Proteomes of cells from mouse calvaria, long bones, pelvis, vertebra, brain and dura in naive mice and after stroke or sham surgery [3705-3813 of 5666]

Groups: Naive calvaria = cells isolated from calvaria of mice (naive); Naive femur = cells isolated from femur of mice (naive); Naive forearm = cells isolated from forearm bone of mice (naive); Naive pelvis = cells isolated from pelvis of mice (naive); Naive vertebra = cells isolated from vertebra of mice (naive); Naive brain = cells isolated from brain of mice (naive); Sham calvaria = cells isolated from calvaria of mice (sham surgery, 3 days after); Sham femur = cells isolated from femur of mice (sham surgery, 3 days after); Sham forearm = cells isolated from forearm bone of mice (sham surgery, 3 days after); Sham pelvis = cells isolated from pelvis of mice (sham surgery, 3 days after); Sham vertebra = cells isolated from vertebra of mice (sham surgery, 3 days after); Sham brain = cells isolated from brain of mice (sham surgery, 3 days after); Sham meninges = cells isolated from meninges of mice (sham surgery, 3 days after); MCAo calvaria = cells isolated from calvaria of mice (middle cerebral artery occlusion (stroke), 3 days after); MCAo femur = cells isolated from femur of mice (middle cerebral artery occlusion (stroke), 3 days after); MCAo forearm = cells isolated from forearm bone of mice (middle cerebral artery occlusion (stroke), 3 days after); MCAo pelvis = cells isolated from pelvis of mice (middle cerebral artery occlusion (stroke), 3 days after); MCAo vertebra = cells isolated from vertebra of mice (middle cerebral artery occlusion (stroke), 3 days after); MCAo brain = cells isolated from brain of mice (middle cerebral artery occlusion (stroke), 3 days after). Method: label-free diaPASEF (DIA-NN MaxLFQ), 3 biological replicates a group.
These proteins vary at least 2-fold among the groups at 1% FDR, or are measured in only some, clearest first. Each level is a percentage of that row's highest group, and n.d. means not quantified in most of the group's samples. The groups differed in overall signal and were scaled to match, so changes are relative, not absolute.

| Gene name | Name | Naive calvaria | Naive femur | Naive forearm | Naive pelvis | Naive vertebra | Naive brain | Sham calvaria | Sham femur | Sham forearm | Sham pelvis | Sham vertebra | Sham brain | Sham meninges | MCAo calvaria | MCAo femur | MCAo forearm | MCAo pelvis | MCAo vertebra | MCAo brain |
| --- | --- | --- | --- | --- | --- | --- | --- | --- | --- | --- | --- | --- | --- | --- | --- | --- | --- | --- | --- | --- |
| Cacna1e | Voltage-dependent R-type calcium channel subunit alpha-1E | n.d. | n.d. | n.d. | n.d. | n.d. | 90 | n.d. | 12 | n.d. | n.d. | n.d. | 100 | n.d. | n.d. | n.d. | n.d. | n.d. | n.d. | 60 |
| Col4a1 | Collagen alpha-1(IV) chain | n.d. | n.d. | 16 | n.d. | n.d. | n.d. | 53 | n.d. | n.d. | n.d. | 16 | n.d. | 100 | n.d. | 18 | 21 | 17 | 68 | n.d. |
| Trmt5 | tRNA (guanine(37)-N(1))-methyltransferase | 27 | 31 | 32 | 30 | 26 | n.d. | n.d. | 26 | 31 | 28 | 22 | n.d. | n.d. | n.d. | 100 | 31 | 31 | 21 | n.d. |
| Smu1 | WD40 repeat-containing protein SMU1 | 60 | 84 | 70 | 67 | 65 | 21 | 45 | 60 | 73 | 71 | 60 | 13 | 51 | 53 | 100 | 64 | 85 | 61 | 18 |
| Trip13 | Pachytene checkpoint protein 2 homolog | 62 | 40 | 42 | 38 | 43 | 31 | 57 | 24 | 32 | 36 | 27 | 7 | 38 | 100 | 54 | 26 | 39 | 38 | n.d. |
| Dnajc9 | DnaJ homolog subfamily C member 9 | 53 | 100 | 80 | 91 | 77 | n.d. | 56 | 95 | 82 | 76 | 64 | n.d. | n.d. | 70 | 45 | 76 | 69 | 52 | n.d. |
| Cct6b | T-complex protein 1 subunit zeta-2 | 69 | 50 | 55 | 38 | 43 | 57 | 85 | 50 | 96 | 82 | 70 | 100 | n.d. | n.d. | 28 | 42 | 41 | 51 | 47 |
| Hsdl1 | Inactive hydroxysteroid dehydrogenase-like protein 1 | 63 | 29 | 38 | 34 | 51 | 100 | n.d. | 31 | 44 | 32 | 49 | 84 | 64 | 35 | 52 | 44 | 34 | 46 | 41 |
| Oit3 | Oncoprotein-induced transcript 3 protein | 85 | n.d. | n.d. | 34 | n.d. | n.d. | 100 | 19 | n.d. | 30 | n.d. | n.d. | 76 | 92 | n.d. | 33 | 32 | 44 | n.d. |
| Myo1b | Unconventional myosin-Ib | 36 | n.d. | n.d. | n.d. | 38 | 100 | n.d. | n.d. | n.d. | n.d. | 38 | 95 | n.d. | n.d. | n.d. | n.d. | n.d. | n.d. | 61 |
| Dnaja3 | DnaJ homolog subfamily A member 3, mitochondrial | n.d. | 40 | 39 | 50 | 72 | 65 | n.d. | 48 | 42 | 50 | 61 | 100 | 79 | 34 | 50 | 44 | 35 | 53 | 89 |
| Syngr2 | Synaptogyrin-2 | 62 | 34 | 49 | 42 | 44 | n.d. | 100 | 87 | 80 | 54 | 45 | n.d. | 44 | 52 | 34 | 26 | 55 | 25 | n.d. |
| Nxpe4 | NXPE family member 4 | n.d. | 40 | n.d. | n.d. | 65 | 95 | n.d. | 44 | 49 | n.d. | 79 | 100 | 53 | n.d. | n.d. | 46 | 25 | 40 | 94 |
| Tspan5 | Tetraspanin-5 | n.d. | n.d. | n.d. | n.d. | n.d. | 100 | n.d. | n.d. | n.d. | n.d. | n.d. | 37 | n.d. | n.d. | n.d. | 22 | n.d. | n.d. | 84 |
| Vav1 | Proto-oncogene vav | 75 | 58 | 63 | 62 | 54 | 37 | 100 | 65 | 74 | 66 | 65 | 26 | n.d. | 81 | 79 | 86 | 80 | 72 | n.d. |
| Cntnap1 | Contactin-associated protein 1 | n.d. | n.d. | n.d. | n.d. | 38 | 100 | n.d. | n.d. | n.d. | n.d. | 12 | 82 | n.d. | n.d. | n.d. | n.d. | n.d. | n.d. | 68 |
| Armcx3 | Armadillo repeat-containing X-linked protein 3 | n.d. | n.d. | n.d. | n.d. | n.d. | 98 | n.d. | 82 | n.d. | n.d. | n.d. | 100 | n.d. | n.d. | n.d. | 16 | 46 | n.d. | 93 |
| Bckdha | 2-oxoisovalerate dehydrogenase subunit alpha, mitochondrial | 80 | 51 | 44 | 39 | 94 | 76 | n.d. | 42 | 38 | 49 | 89 | 80 | 100 | n.d. | n.d. | 40 | 52 | 70 | 100 |
| Ubac1 | Ubiquitin-associated domain-containing protein 1 | 35 | 80 | 54 | 69 | 48 | 27 | 21 | 53 | 37 | 46 | 31 | 56 | 100 | 44 | 34 | 42 | 46 | 26 | 36 |
| Mcemp1 | Mast cell-expressed membrane protein 1 | 32 | 62 | 57 | 58 | 43 | n.d. | 34 | 94 | 100 | 84 | 72 | n.d. | n.d. | 57 | 47 | 67 | 64 | 47 | n.d. |
| Ttr | Transthyretin | 51 | 100 | 74 | 96 | 83 | 43 | 45 | 68 | 63 | 68 | 56 | n.d. | 78 | 36 | 53 | 54 | 43 | 44 | 19 |
| Dgkh | Diacylglycerol kinase eta | n.d. | n.d. | n.d. | n.d. | n.d. | 91 | n.d. | n.d. | n.d. | 53 | 21 | 100 | n.d. | n.d. | 35 | n.d. | n.d. | n.d. | 62 |
| Lemd2 | LEM domain-containing protein 2 | n.d. | 55 | 62 | 56 | 87 | 32 | n.d. | 48 | 54 | 64 | 69 | 32 | 100 | n.d. | 91 | 57 | 45 | 64 | 31 |
| Ppp1r10 | Serine/threonine-protein phosphatase 1 regulatory subunit 10 | 28 | 56 | 51 | 49 | 40 | n.d. | 62 | 47 | 56 | 60 | 43 | 28 | n.d. | n.d. | 100 | 41 | 38 | 25 | n.d. |
| Arl1 | ADP-ribosylation factor-like protein 1 | 52 | 39 | 45 | 43 | 52 | 51 | 32 | 23 | 20 | 28 | 26 | 20 | 36 | 35 | 100 | 22 | 32 | 36 | 18 |
| Mup17 | Major urinary protein 17 | 66 | 42 | 49 | 52 | 65 | n.d. | 100 | 23 | 30 | n.d. | 38 | n.d. | n.d. | n.d. | n.d. | 36 | 28 | 37 | n.d. |
| Exph5 | Exophilin-5 | n.d. | 47 | 60 | 50 | 43 | n.d. | 39 | 100 | 96 | 90 | 40 | n.d. | n.d. | 35 | 44 | 38 | 51 | 42 | n.d. |
| Get1 | Guided entry of tail-anchored proteins factor 1 | n.d. | n.d. | n.d. | n.d. | n.d. | 100 | n.d. | n.d. | 21 | 38 | 38 | 55 | n.d. | n.d. | n.d. | n.d. | n.d. | n.d. | 94 |
| Gabarap | Gamma-aminobutyric acid receptor-associated protein | n.d. | n.d. | 26 | n.d. | 26 | n.d. | 100 | 29 | 79 | 57 | n.d. | n.d. | n.d. | 41 | n.d. | n.d. | n.d. | n.d. | n.d. |
| Phka1 | Phosphorylase b kinase regulatory subunit alpha, skeletal muscle isoform | n.d. | n.d. | n.d. | n.d. | 100 | 95 | n.d. | n.d. | n.d. | 38 | 81 | 33 | n.d. | n.d. | n.d. | 17 | n.d. | 99 | 68 |
| Irf8 | Interferon regulatory factor 8 | 73 | 74 | 60 | 91 | 44 | n.d. | n.d. | 63 | 43 | 53 | 33 | n.d. | n.d. | 100 | 92 | 63 | 69 | 67 | n.d. |
| Arih1 | E3 ubiquitin-protein ligase ARIH1 | 83 | 32 | 36 | 33 | 37 | 35 | 86 | 44 | 39 | 33 | 39 | 33 | n.d. | 100 | 65 | 46 | 47 | 45 | 35 |
| Elp2 | Elongator complex protein 2 | 100 | 55 | 58 | 55 | 49 | 60 | n.d. | 40 | 58 | 40 | 37 | 32 | n.d. | n.d. | n.d. | 63 | 82 | 65 | 48 |
| Hdac2 | Histone deacetylase 2 | 67 | 36 | 46 | 38 | 47 | 27 | 97 | 36 | 61 | 55 | 62 | 43 | 100 | n.d. | 62 | 33 | 43 | 43 | n.d. |
| Plgrkt | Plasminogen receptor (KT) | 55 | 37 | 42 | 35 | 48 | 59 | 42 | 35 | 38 | 39 | 49 | 48 | 100 | n.d. | 31 | 40 | 65 | 72 | 57 |
| Isca2 | Iron-sulfur cluster assembly 2 homolog, mitochondrial | 28 | 55 | 50 | 56 | 63 | 72 | 27 | 49 | 45 | 58 | 62 | 100 | 38 | 32 | 35 | 39 | 41 | 42 | 97 |
| Fbln7 | Fibulin-7 | 79 | n.d. | n.d. | n.d. | n.d. | n.d. | n.d. | n.d. | n.d. | n.d. | 21 | n.d. | 100 | n.d. | n.d. | n.d. | n.d. | 37 | n.d. |
| Arsa | Arylsulfatase A | n.d. | 48 | 53 | 53 | 54 | 44 | n.d. | 44 | 50 | 43 | 55 | 74 | 100 | n.d. | 75 | 47 | 34 | 36 | 58 |
| Serpinf2 | Alpha-2-antiplasmin | 45 | 37 | 28 | 33 | 73 | n.d. | 58 | 25 | 42 | 31 | 48 | n.d. | n.d. | 61 | 70 | 34 | 37 | 100 | n.d. |
| Isca1 | Iron-sulfur cluster assembly 1 homolog, mitochondrial | 35 | 41 | 41 | 52 | 51 | 81 | n.d. | 55 | 48 | 54 | 60 | 100 | n.d. | n.d. | 44 | 45 | 40 | 46 | 72 |
| Rpl13a | Large ribosomal subunit protein uL13 | 92 | 37 | 38 | 43 | 48 | 31 | 38 | 75 | 68 | 46 | 81 | 86 | 57 | 74 | 30 | 51 | 60 | 100 | 25 |
| Vps25 | Vacuolar protein-sorting-associated protein 25 | 34 | 45 | 43 | 44 | 39 | 28 | 43 | 34 | 48 | 41 | 55 | 29 | n.d. | 46 | 100 | 43 | 64 | 40 | 45 |
| Ptpa | Serine/threonine-protein phosphatase 2A activator | 71 | 80 | 89 | 87 | 69 | 100 | 75 | 83 | 80 | 81 | 62 | 79 | 35 | 64 | 77 | 83 | 91 | 71 | 78 |
| Stk17b | Serine/threonine-protein kinase 17B | 100 | 52 | 69 | 52 | 42 | n.d. | 73 | 63 | 60 | 47 | 37 | n.d. | 30 | 66 | 50 | 57 | 72 | 58 | n.d. |
| Prkaa1 | 5'-AMP-activated protein kinase catalytic subunit alpha-1 | 99 | 82 | 93 | 92 | 78 | 91 | 65 | 69 | 87 | 74 | 78 | 34 | 41 | 57 | 100 | 68 | 76 | 89 | 43 |
| Maged1 | Melanoma-associated antigen D1 | n.d. | n.d. | n.d. | n.d. | n.d. | 22 | n.d. | n.d. | n.d. | n.d. | n.d. | 100 | n.d. | n.d. | n.d. | n.d. | n.d. | n.d. | 83 |
| Psmb7 | Proteasome subunit beta type-7 | 55 | 48 | 59 | 54 | 53 | 45 | 78 | 47 | 54 | 37 | 59 | 85 | 34 | 100 | 61 | 87 | 67 | 59 | 65 |
| Thbd | Thrombomodulin | n.d. | n.d. | n.d. | n.d. | n.d. | n.d. | n.d. | n.d. | n.d. | n.d. | 22 | n.d. | 100 | n.d. | n.d. | n.d. | n.d. | n.d. | n.d. |
| Nmt2 | Glycylpeptide N-tetradecanoyltransferase 2 | n.d. | 25 | 35 | n.d. | 39 | 89 | n.d. | 46 | 43 | 30 | 32 | 86 | n.d. | n.d. | n.d. | 41 | 62 | 37 | 100 |
| Mtco1 | Cytochrome c oxidase subunit 1 | 47 | n.d. | 24 | 28 | 60 | 55 | n.d. | n.d. | n.d. | 31 | 41 | 24 | n.d. | 48 | 100 | n.d. | 49 | 77 | 53 |
| Med12 | Mediator of RNA polymerase II transcription subunit 12 | n.d. | 76 | 50 | 62 | 60 | n.d. | n.d. | 47 | 40 | 52 | 28 | n.d. | n.d. | n.d. | 100 | 47 | 59 | 56 | n.d. |
| Gdf10 | Growth/differentiation factor 10 | n.d. | 40 | n.d. | n.d. | n.d. | 81 | n.d. | 9 | 50 | n.d. | 56 | 88 | n.d. | n.d. | n.d. | n.d. | n.d. | n.d. | 100 |
| Mydgf | Myeloid-derived growth factor | 53 | 52 | 51 | 54 | 53 | 47 | 42 | 49 | 41 | 46 | 49 | 38 | 69 | 100 | 66 | 63 | 47 | 54 | 42 |
| Nudcd2 | NudC domain-containing protein 2 | 61 | 57 | 49 | 63 | 51 | 29 | 72 | 100 | 92 | 54 | 80 | 59 | n.d. | 84 | 62 | 90 | 83 | 56 | 55 |
| Ryr2 | Ryanodine receptor 2 | n.d. | 44 | 41 | 49 | 74 | 100 | n.d. | 58 | 36 | 26 | 34 | 77 | n.d. | 34 | 13 | 21 | 33 | 91 | 57 |
| Sox5/Sox6 | Transcription factor SOX-5 | n.d. | 79 | 82 | 92 | 86 | n.d. | n.d. | 100 | 91 | 98 | 77 | n.d. | n.d. | n.d. | n.d. | 24 | n.d. | n.d. | n.d. |
| Rab4a | Ras-related protein Rab-4A | n.d. | n.d. | n.d. | n.d. | n.d. | 100 | n.d. | n.d. | n.d. | n.d. | n.d. | 57 | n.d. | n.d. | 22 | n.d. | 30 | n.d. | 76 |
| Themis2 | Protein THEMIS2 | 44 | 61 | 53 | 57 | 43 | n.d. | 23 | 53 | 59 | 52 | 37 | n.d. | n.d. | n.d. | n.d. | 52 | 63 | 34 | 100 |
| Kpna4 | Importin subunit alpha-3 | 52 | 54 | 47 | 48 | 40 | 43 | 65 | 62 | 50 | 46 | 53 | 51 | 22 | 47 | 100 | 51 | 49 | 38 | 44 |
| Csrp2 | Cysteine and glycine-rich protein 2 | n.d. | 37 | 24 | 38 | n.d. | n.d. | n.d. | 33 | 26 | n.d. | 30 | n.d. | 100 | n.d. | n.d. | n.d. | 33 | n.d. | n.d. |
| Ugt2b1 | UDP-glucuronosyltransferase | 36 | 26 | 36 | 40 | 49 | n.d. | n.d. | 60 | 79 | 83 | 100 | n.d. | n.d. | n.d. | 48 | 64 | 71 | 93 | n.d. |
| Ankrd17 | Ankyrin repeat domain-containing protein 17 | 46 | 50 | 55 | 46 | 41 | 40 | n.d. | 40 | 48 | 46 | 30 | 48 | n.d. | n.d. | 100 | 49 | 37 | 37 | n.d. |
| Scamp3 | Secretory carrier-associated membrane protein 3 | 69 | 53 | 47 | 48 | 56 | 95 | 66 | 48 | 57 | 43 | 45 | 97 | 79 | 61 | 45 | 42 | 50 | 50 | 100 |
| Akr1b7 | Aldo-keto reductase family 1 member B7 | 58 | 40 | 48 | 46 | 90 | 100 | 50 | 34 | 38 | 39 | 56 | 67 | 45 | n.d. | 55 | 45 | 44 | 84 | 48 |
| Sytl1 | Synaptotagmin-like protein 1 | n.d. | 16 | 17 | 19 | 17 | n.d. | n.d. | 17 | 16 | 17 | 16 | n.d. | n.d. | n.d. | 100 | 18 | 26 | 19 | n.d. |
| Lrpprc | Leucine-rich PPR motif-containing protein, mitochondrial | 52 | 57 | 58 | 57 | 100 | 81 | 42 | 48 | 43 | 59 | 82 | 63 | 71 | 43 | 44 | 50 | 58 | 74 | 65 |
| Eif2b4 | Translation initiation factor eIF2B subunit delta | 45 | 47 | 41 | 55 | 44 | 20 | n.d. | 100 | 89 | 72 | 56 | 48 | n.d. | 39 | 82 | 67 | 48 | 65 | 64 |
| Abcb7 | Iron-sulfur clusters transporter ABCB7, mitochondrial | 49 | 31 | 32 | 35 | 61 | 54 | 100 | 32 | 36 | 36 | 60 | 51 | n.d. | 48 | 51 | 49 | 45 | 52 | 50 |
| Specc1 | Cytospin-B | 33 | 94 | 65 | 80 | 61 | 54 | 53 | 81 | 86 | 79 | 65 | 95 | n.d. | n.d. | 70 | 71 | 50 | 46 | 100 |
| Pdzd11 | PDZ domain-containing protein 11 | n.d. | 14 | n.d. | n.d. | n.d. | 48 | n.d. | n.d. | n.d. | n.d. | n.d. | 88 | n.d. | n.d. | n.d. | n.d. | n.d. | n.d. | 100 |
| Npc1 | NPC intracellular cholesterol transporter 1 | 95 | 100 | 83 | 78 | 91 | 42 | 86 | 75 | 83 | 88 | 84 | 55 | n.d. | 80 | 79 | 86 | 82 | 80 | 35 |
| Dip2b | Disco-interacting protein 2 homolog B | n.d. | 29 | 34 | 38 | 35 | 100 | n.d. | 38 | 39 | 32 | 37 | 67 | n.d. | n.d. | 54 | 28 | 23 | 33 | 62 |
| Myom3 | Myomesin-3 | n.d. | n.d. | 22 | n.d. | 72 | n.d. | n.d. | n.d. | n.d. | 25 | 55 | n.d. | n.d. | n.d. | n.d. | 60 | 20 | 100 | n.d. |
| Cuedc2 | CUE domain-containing protein 2 | n.d. | 73 | 59 | 69 | 48 | 93 | n.d. | 68 | 55 | 51 | 27 | 75 | n.d. | n.d. | 100 | 55 | 46 | 46 | 92 |
| Smg5 | Nonsense-mediated mRNA decay factor SMG5 | 100 | 65 | 42 | 41 | 50 | 53 | n.d. | 40 | 40 | 47 | 39 | n.d. | n.d. | n.d. | 48 | 55 | 56 | 77 | 41 |
| Ddc | Aromatic-L-amino-acid decarboxylase | n.d. | n.d. | n.d. | n.d. | n.d. | 35 | n.d. | n.d. | n.d. | n.d. | n.d. | n.d. | 100 | n.d. | n.d. | n.d. | n.d. | n.d. | 19 |
| Prrc1 | Protein PRRC1 | 67 | 57 | 57 | 56 | 50 | 30 | 55 | 40 | 42 | 35 | 48 | 25 | 100 | 73 | 65 | 69 | 60 | 48 | 40 |
| Tor3a | Torsin-3A | n.d. | 66 | 66 | 52 | 54 | n.d. | n.d. | 35 | 58 | 51 | 58 | n.d. | n.d. | n.d. | 100 | 77 | 86 | 92 | 31 |
| Pten | Phosphatidylinositol 3,4,5-trisphosphate 3-phosphatase and dual-specificity protein phosphatase PTEN | n.d. | 40 | 39 | 39 | 49 | 100 | n.d. | 44 | 37 | 36 | 35 | 77 | n.d. | 53 | 44 | 55 | 50 | 73 | 89 |
| Trip4 | Activating signal cointegrator 1 | n.d. | 50 | 38 | 44 | 38 | n.d. | n.d. | 51 | 51 | 61 | 30 | n.d. | n.d. | n.d. | 100 | 39 | 45 | 35 | 28 |
| Xylt1 | Xylosyltransferase 1 | n.d. | 83 | 65 | 100 | 71 | n.d. | n.d. | 22 | 33 | 29 | 32 | n.d. | n.d. | n.d. | 86 | 46 | 56 | 40 | n.d. |
| Mat2b | Methionine adenosyltransferase 2 subunit beta | 61 | 78 | 80 | 73 | 65 | 77 | 45 | 100 | 82 | 85 | 58 | 50 | 40 | 50 | 77 | 87 | 88 | 62 | 79 |
| Bpnt2 | Golgi-resident adenosine 3',5'-bisphosphate 3'-phosphatase | 44 | 39 | 38 | 33 | 51 | n.d. | 64 | 33 | 37 | 41 | 54 | 72 | 100 | n.d. | 47 | 46 | 46 | 48 | 52 |
| Actb/Actg1 | Actin, cytoplasmic 1 | 76 | 47 | 55 | 48 | 50 | 67 | 78 | 63 | 68 | 83 | 82 | 27 | 53 | 100 | 21 | 61 | 62 | 71 | 71 |
| Lnpep | Leucyl-cystinyl aminopeptidase | 69 | 62 | 61 | 58 | 71 | 44 | 53 | 53 | 54 | 66 | 59 | 36 | 52 | 66 | 100 | 66 | 73 | 70 | 45 |
| Gtpbp3 | 5-taurinomethyluridine-[tRNA] synthase subunit GTPB3, mitochondrial | n.d. | 29 | 43 | 27 | 32 | 36 | n.d. | 23 | n.d. | 23 | 100 | n.d. | n.d. | n.d. | n.d. | 25 | 31 | 33 | 60 |
| Noct | Nocturnin | n.d. | n.d. | n.d. | n.d. | n.d. | 70 | n.d. | 28 | n.d. | n.d. | n.d. | 100 | n.d. | n.d. | n.d. | n.d. | n.d. | n.d. | 90 |
| Adipoq | Adiponectin | n.d. | n.d. | 24 | 33 | 93 | n.d. | n.d. | n.d. | n.d. | 60 | 69 | n.d. | n.d. | 39 | n.d. | 100 | 91 | 86 | n.d. |
| Becn1 | Beclin-1 | n.d. | 51 | 40 | 40 | 18 | 55 | n.d. | 43 | 34 | 35 | 39 | 59 | n.d. | n.d. | 100 | 53 | 58 | 51 | 63 |
| Cc2d1b | Coiled-coil and C2 domain-containing protein 1B | 81 | 100 | 90 | 93 | 75 | 45 | 50 | 93 | 93 | 90 | 66 | 37 | n.d. | 65 | 96 | 61 | 73 | 44 | 43 |
| Plod2 | Procollagen-lysine,2-oxoglutarate 5-dioxygenase 2 | n.d. | 42 | 45 | 39 | 100 | n.d. | n.d. | n.d. | n.d. | n.d. | 36 | n.d. | n.d. | n.d. | 18 | 84 | n.d. | 56 | n.d. |
| Rsad2 | S-adenosylmethionine-dependent nucleotide dehydratase RSAD2 | 74 | 100 | 83 | 91 | 82 | n.d. | n.d. | 37 | 49 | 42 | 47 | n.d. | n.d. | n.d. | n.d. | 39 | 43 | 48 | n.d. |
| Lysmd1 | LysM and putative peptidoglycan-binding domain-containing protein 1 | n.d. | n.d. | n.d. | n.d. | n.d. | 53 | n.d. | 20 | n.d. | n.d. | n.d. | 51 | n.d. | n.d. | n.d. | n.d. | n.d. | n.d. | 100 |
| Gatd1 | Glutamine amidotransferase-like class 1 domain-containing protein 1 | 46 | 51 | 63 | 59 | 59 | 85 | 46 | 62 | 68 | 68 | 60 | 72 | 34 | 55 | 29 | 68 | 60 | 48 | 100 |
| Stoml2 | Stomatin-like protein 2, mitochondrial | 45 | 51 | 53 | 54 | 69 | 58 | 38 | 57 | 47 | 53 | 73 | 77 | 61 | 58 | 35 | 83 | 70 | 72 | 100 |
| Srprb | Signal recognition particle receptor subunit beta | 60 | 52 | 51 | 54 | 66 | 57 | n.d. | 73 | 51 | 65 | 58 | 74 | 95 | 100 | 41 | 62 | 76 | 94 | 32 |
| Aldh1b1 | Aldehyde dehydrogenase X, mitochondrial | 60 | 52 | 51 | 48 | 67 | 96 | 56 | 41 | 47 | 52 | 60 | 97 | n.d. | 37 | 48 | 46 | 55 | 55 | 100 |
| Slc30a1 | Proton-coupled zinc antiporter SLC30A1 | n.d. | 34 | n.d. | n.d. | 40 | 88 | n.d. | 22 | n.d. | 17 | 24 | 100 | n.d. | n.d. | n.d. | n.d. | 30 | n.d. | 86 |
| Rimoc1 | RAB7A-interacting MON1-CCZ1 complex subunit 1 | n.d. | 40 | 35 | 26 | 26 | 91 | n.d. | 31 | n.d. | 38 | 28 | 96 | n.d. | n.d. | n.d. | 37 | 55 | 42 | 100 |
| Adprh | ADP-ribosylhydrolase ARH1 | 58 | 69 | 82 | 78 | 70 | 57 | 67 | 69 | 68 | 66 | 64 | 30 | 36 | 65 | 96 | 94 | 100 | 82 | 64 |
| Abhd11 | sn-1-specific diacylglycerol lipase ABHD11 | 57 | 37 | 43 | 48 | 82 | 73 | 36 | 37 | 34 | 35 | 68 | 57 | 49 | 54 | 38 | 48 | 40 | 68 | 100 |
| Nedd4 | E3 ubiquitin-protein ligase NEDD4 | 50 | 57 | 57 | 49 | 51 | 59 | 48 | 53 | 46 | 50 | 45 | 41 | 100 | 55 | 42 | 41 | 44 | 43 | 45 |
| C1qtnf5 | Complement C1q tumor necrosis factor-related protein 5 | n.d. | n.d. | n.d. | n.d. | n.d. | 24 | n.d. | n.d. | n.d. | n.d. | 26 | 18 | 100 | n.d. | n.d. | n.d. | n.d. | n.d. | n.d. |
| Plvap | Plasmalemma vesicle-associated protein | n.d. | n.d. | n.d. | n.d. | 34 | n.d. | n.d. | n.d. | n.d. | n.d. | n.d. | n.d. | 100 | 95 | n.d. | 23 | 25 | 36 | n.d. |
| Anapc2 | Anaphase-promoting complex subunit 2 | 70 | 37 | 53 | 56 | 47 | 32 | n.d. | 37 | 39 | 35 | 34 | 35 | 80 | n.d. | 100 | 49 | 51 | 37 | 30 |
| Krt8 | Keratin, type II cytoskeletal 8 | n.d. | n.d. | n.d. | n.d. | 100 | n.d. | n.d. | n.d. | n.d. | n.d. | 91 | n.d. | 37 | n.d. | n.d. | n.d. | n.d. | 99 | n.d. |
| Abca5 | Cholesterol transporter ABCA5 | n.d. | n.d. | 100 | n.d. | n.d. | 31 | n.d. | n.d. | n.d. | n.d. | n.d. | 27 | n.d. | n.d. | n.d. | n.d. | n.d. | n.d. | 18 |
| Skic2 | Superkiller complex protein 2 | 48 | 40 | 33 | 38 | 29 | 37 | n.d. | 38 | 36 | 45 | 41 | 30 | n.d. | n.d. | 100 | 29 | 55 | 19 | 22 |
| Hsd17b4 | Peroxisomal multifunctional enzyme type 2 | 70 | 48 | 52 | 51 | 66 | 71 | 63 | 44 | 47 | 54 | 60 | 38 | 100 | 75 | 40 | 42 | 51 | 58 | 46 |